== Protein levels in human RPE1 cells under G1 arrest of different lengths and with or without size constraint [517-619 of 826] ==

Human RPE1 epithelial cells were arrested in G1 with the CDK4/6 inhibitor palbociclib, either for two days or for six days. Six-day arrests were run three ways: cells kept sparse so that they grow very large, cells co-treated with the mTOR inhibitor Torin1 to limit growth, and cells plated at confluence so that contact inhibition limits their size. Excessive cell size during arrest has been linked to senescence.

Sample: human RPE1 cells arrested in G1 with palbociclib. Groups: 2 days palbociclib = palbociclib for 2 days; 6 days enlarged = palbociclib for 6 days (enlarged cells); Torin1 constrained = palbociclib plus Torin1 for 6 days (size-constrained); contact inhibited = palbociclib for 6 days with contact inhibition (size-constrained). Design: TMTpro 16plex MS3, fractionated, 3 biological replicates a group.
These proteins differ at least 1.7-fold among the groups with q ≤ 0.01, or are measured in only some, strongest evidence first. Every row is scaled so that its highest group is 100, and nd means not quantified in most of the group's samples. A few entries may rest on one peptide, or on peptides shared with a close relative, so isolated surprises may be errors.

- MOV10  2 days palbociclib = 100, 6 days enlarged = 88, Torin1 constrained = 73, contact inhibited = 56
- IGF1R  2 days palbociclib = 33, 6 days enlarged = 42, Torin1 constrained = 100, contact inhibited = 61
- ACAA1  2 days palbociclib = 57, 6 days enlarged = 100, Torin1 constrained = 70, contact inhibited = 78
- DHFR  2 days palbociclib = 100, 6 days enlarged = 99, Torin1 constrained = 56, contact inhibited = 77
- CEMIP  2 days palbociclib = 49, 6 days enlarged = 58, Torin1 constrained = 72, contact inhibited = 100
- CLU  2 days palbociclib = 46, 6 days enlarged = 61, Torin1 constrained = 49, contact inhibited = 100
- BCAR1  2 days palbociclib = 87, 6 days enlarged = 100, Torin1 constrained = 81, contact inhibited = 52
- SGPL1  2 days palbociclib = 56, 6 days enlarged = 92, Torin1 constrained = 83, contact inhibited = 100
- AK2  2 days palbociclib = 56, 6 days enlarged = 65, Torin1 constrained = 100, contact inhibited = 77
- GM2A  2 days palbociclib = 49, 6 days enlarged = 65, Torin1 constrained = 75, contact inhibited = 100
- TACC2  2 days palbociclib = 79, 6 days enlarged = 100, Torin1 constrained = 48, contact inhibited = 79
- PHIP  2 days palbociclib = 64, 6 days enlarged = 36, Torin1 constrained = 100, contact inhibited = 97
- UTP3  2 days palbociclib = 100, 6 days enlarged = 51, Torin1 constrained = 85, contact inhibited = 68
- SLC7A5  2 days palbociclib = 85, 6 days enlarged = 100, Torin1 constrained = 51, contact inhibited = 82
- NUBPL  2 days palbociclib = 42, 6 days enlarged = 57, Torin1 constrained = 100, contact inhibited = 60
- H3-3A  2 days palbociclib = 62, 6 days enlarged = 42, Torin1 constrained = 100, contact inhibited = 85
- PTRH1  2 days palbociclib = 75, 6 days enlarged = 71, Torin1 constrained = 100, contact inhibited = 56
- FADS3  2 days palbociclib = 100, 6 days enlarged = 85, Torin1 constrained = 63, contact inhibited = 53
- SMPD1  2 days palbociclib = 51, 6 days enlarged = 82, Torin1 constrained = 73, contact inhibited = 100
- GNG2  2 days palbociclib = 51, 6 days enlarged = 52, Torin1 constrained = 99, contact inhibited = 100
- RABIF  2 days palbociclib = 100, 6 days enlarged = 91, Torin1 constrained = 53, contact inhibited = 78
- MAP7D3  2 days palbociclib = 100, 6 days enlarged = 65, Torin1 constrained = 55, contact inhibited = 60
- CHD3  2 days palbociclib = 68, 6 days enlarged = 46, Torin1 constrained = 100, contact inhibited = 95
- SLC25A24  2 days palbociclib = 57, 6 days enlarged = 67, Torin1 constrained = 100, contact inhibited = 79
- MAPKAPK3  2 days palbociclib = 100, 6 days enlarged = 85, Torin1 constrained = 88, contact inhibited = 53
- RFC2  2 days palbociclib = 100, 6 days enlarged = 79, Torin1 constrained = 62, contact inhibited = 50
- ITGB3  2 days palbociclib = 42, 6 days enlarged = 100, Torin1 constrained = 92, contact inhibited = 51
- WDR4  2 days palbociclib = 100, 6 days enlarged = 45, Torin1 constrained = 62, contact inhibited = 73
- NAT14  2 days palbociclib = 53, 6 days enlarged = 70, Torin1 constrained = 75, contact inhibited = 100
- GLUL  2 days palbociclib = 100, 6 days enlarged = 68, Torin1 constrained = 48, contact inhibited = 76
- PBK  2 days palbociclib = 100, 6 days enlarged = 91, Torin1 constrained = 41, contact inhibited = 43
- TGFBI  2 days palbociclib = 60, 6 days enlarged = 71, Torin1 constrained = 51, contact inhibited = 100
- FNBP1L  2 days palbociclib = 55, 6 days enlarged = 76, Torin1 constrained = 71, contact inhibited = 100
- TECR  2 days palbociclib = 88, 6 days enlarged = 100, Torin1 constrained = 55, contact inhibited = 92
- SLC7A11  2 days palbociclib = 93, 6 days enlarged = 44, Torin1 constrained = 100, contact inhibited = 67
- DNAJC19  2 days palbociclib = 61, 6 days enlarged = 57, Torin1 constrained = 100, contact inhibited = 63
- ERI1  2 days palbociclib = 100, 6 days enlarged = 78, Torin1 constrained = 82, contact inhibited = 49
- PDXK  2 days palbociclib = 56, 6 days enlarged = 80, Torin1 constrained = 84, contact inhibited = 100
- UBAP2  2 days palbociclib = 100, 6 days enlarged = 89, Torin1 constrained = 56, contact inhibited = 62
- PSD3  2 days palbociclib = 84, 6 days enlarged = 100, Torin1 constrained = 85, contact inhibited = 54
- POLD1  2 days palbociclib = 100, 6 days enlarged = 53, Torin1 constrained = 49, contact inhibited = 31
- SIL1  2 days palbociclib = 81, 6 days enlarged = 84, Torin1 constrained = 57, contact inhibited = 100
- MAP3K20  2 days palbociclib = 68, 6 days enlarged = 100, Torin1 constrained = 63, contact inhibited = 47
- TUFT1  2 days palbociclib = 77, 6 days enlarged = 100, Torin1 constrained = 57, contact inhibited = 82
- PALM  2 days palbociclib = 47, 6 days enlarged = 64, Torin1 constrained = 81, contact inhibited = 100
- BCAM  2 days palbociclib = 54, 6 days enlarged = 49, Torin1 constrained = 100, contact inhibited = 70
- UBTF  2 days palbociclib = 63, 6 days enlarged = 54, Torin1 constrained = 100, contact inhibited = 71
- PCNP  2 days palbociclib = 100, 6 days enlarged = 56, Torin1 constrained = 74, contact inhibited = 68
- H3-7  2 days palbociclib = 44, 6 days enlarged = 47, Torin1 constrained = 100, contact inhibited = 80
- CCPG1  2 days palbociclib = 55, 6 days enlarged = 65, Torin1 constrained = 60, contact inhibited = 100
- L3HYPDH  2 days palbociclib = 58, 6 days enlarged = 79, Torin1 constrained = 83, contact inhibited = 100
- RHBDD2  2 days palbociclib = 100, 6 days enlarged = 93, Torin1 constrained = 36, contact inhibited = 83
- CGGBP1  2 days palbociclib = 81, 6 days enlarged = 52, Torin1 constrained = 100, contact inhibited = 83
- ARL6IP1  2 days palbociclib = 98, 6 days enlarged = 100, Torin1 constrained = 55, contact inhibited = 71
- MACROH2A2  2 days palbociclib = 54, 6 days enlarged = 69, Torin1 constrained = 96, contact inhibited = 100
- ZWILCH  2 days palbociclib = 100, 6 days enlarged = 68, Torin1 constrained = 48, contact inhibited = 44
- TMED1  2 days palbociclib = 100, 6 days enlarged = 97, Torin1 constrained = 42, contact inhibited = 69
- CYBRD1  2 days palbociclib = 47, 6 days enlarged = 68, Torin1 constrained = 76, contact inhibited = 100
- PTGR3  2 days palbociclib = 46, 6 days enlarged = 60, Torin1 constrained = 100, contact inhibited = 58
- PTRHD1  2 days palbociclib = 80, 6 days enlarged = 97, Torin1 constrained = 57, contact inhibited = 100
- PLCH1  2 days palbociclib = 54, 6 days enlarged = 59, Torin1 constrained = 47, contact inhibited = 100
- TBC1D2B  2 days palbociclib = 57, 6 days enlarged = 84, Torin1 constrained = 77, contact inhibited = 100
- ERAL1  2 days palbociclib = 100, 6 days enlarged = 75, Torin1 constrained = 64, contact inhibited = 50
- BRD3  2 days palbociclib = 66, 6 days enlarged = 47, Torin1 constrained = 100, contact inhibited = 90
- HMGB3  2 days palbociclib = 94, 6 days enlarged = 50, Torin1 constrained = 100, contact inhibited = 76
- H3C1  2 days palbociclib = 100, 6 days enlarged = 44, Torin1 constrained = 70, contact inhibited = 64
- HACD3  2 days palbociclib = 65, 6 days enlarged = 100, Torin1 constrained = 56, contact inhibited = 62
- CAND2  2 days palbociclib = 100, 6 days enlarged = 90, Torin1 constrained = 39, contact inhibited = 44
- UPP1  2 days palbociclib = 56, 6 days enlarged = 34, Torin1 constrained = 54, contact inhibited = 100
- BMP1  2 days palbociclib = 38, 6 days enlarged = 53, Torin1 constrained = 53, contact inhibited = 100
- HDGF  2 days palbociclib = 71, 6 days enlarged = 54, Torin1 constrained = 83, contact inhibited = 100
- PKP2  2 days palbociclib = 71, 6 days enlarged = 100, Torin1 constrained = 55, contact inhibited = 71
- TMEM106B  2 days palbociclib = 55, 6 days enlarged = 75, Torin1 constrained = 89, contact inhibited = 100
- PRUNE2  2 days palbociclib = 57, 6 days enlarged = 100, Torin1 constrained = 64, contact inhibited = 61
- PSPH  2 days palbociclib = 57, 6 days enlarged = 52, Torin1 constrained = 68, contact inhibited = 100
- MIF4GD  2 days palbociclib = 58, 6 days enlarged = 42, Torin1 constrained = 100, contact inhibited = 84
- RPTOR  2 days palbociclib = 58, 6 days enlarged = 55, Torin1 constrained = 100, contact inhibited = 57
- EPS8L2  2 days palbociclib = 88, 6 days enlarged = 100, Torin1 constrained = 57, contact inhibited = 75
- ERG28  2 days palbociclib = 76, 6 days enlarged = 100, Torin1 constrained = 45, contact inhibited = 74
- FARP1  2 days palbociclib = 54, 6 days enlarged = 89, Torin1 constrained = 80, contact inhibited = 100
- LETMD1  2 days palbociclib = 51, 6 days enlarged = 77, Torin1 constrained = 100, contact inhibited = 68
- HMGN2  2 days palbociclib = 100, 6 days enlarged = 54, Torin1 constrained = 94, contact inhibited = 78
- NRP1  2 days palbociclib = 64, 6 days enlarged = 49, Torin1 constrained = 100, contact inhibited = 55
- SCPEP1  2 days palbociclib = 54, 6 days enlarged = 71, Torin1 constrained = 57, contact inhibited = 100
- S100A11  2 days palbociclib = 56, 6 days enlarged = 76, Torin1 constrained = 66, contact inhibited = 100
- PDE5A  2 days palbociclib = 100, 6 days enlarged = 84, Torin1 constrained = 67, contact inhibited = 55
- PDCD4  2 days palbociclib = 67, 6 days enlarged = 69, Torin1 constrained = 100, contact inhibited = 52
- NRAS  2 days palbociclib = 82, 6 days enlarged = 55, Torin1 constrained = 100, contact inhibited = 82
- NAB2  2 days palbociclib = 61, 6 days enlarged = 51, Torin1 constrained = 100, contact inhibited = 78
- SPEN  2 days palbociclib = 92, 6 days enlarged = 45, Torin1 constrained = 100, contact inhibited = 97
- POLR1E  2 days palbociclib = 82, 6 days enlarged = 67, Torin1 constrained = 100, contact inhibited = 58
- CUEDC2  2 days palbociclib = 100, 6 days enlarged = 66, Torin1 constrained = 80, contact inhibited = 49
- CMTM4  2 days palbociclib = 36, 6 days enlarged = 46, Torin1 constrained = 84, contact inhibited = 100
- SYNE2  2 days palbociclib = 37, 6 days enlarged = 39, Torin1 constrained = 63, contact inhibited = 100
- SSH3  2 days palbociclib = 54, 6 days enlarged = 87, Torin1 constrained = 83, contact inhibited = 100
- RFC3  2 days palbociclib = 100, 6 days enlarged = 83, Torin1 constrained = 58, contact inhibited = 53
- ECD  2 days palbociclib = 100, 6 days enlarged = 85, Torin1 constrained = 56, contact inhibited = 73
- RFC1  2 days palbociclib = 100, 6 days enlarged = 45, Torin1 constrained = 48, contact inhibited = 45
- NUDT1  2 days palbociclib = 100, 6 days enlarged = 75, Torin1 constrained = 51, contact inhibited = 55
- ITGB4  2 days palbociclib = 49, 6 days enlarged = 57, Torin1 constrained = 43, contact inhibited = 100
- NFIX  2 days palbociclib = 67, 6 days enlarged = 36, Torin1 constrained = 100, contact inhibited = 75
- ACSF3  2 days palbociclib = 57, 6 days enlarged = 64, Torin1 constrained = 100, contact inhibited = 65
- SQLE  2 days palbociclib = 97, 6 days enlarged = 71, Torin1 constrained = 48, contact inhibited = 100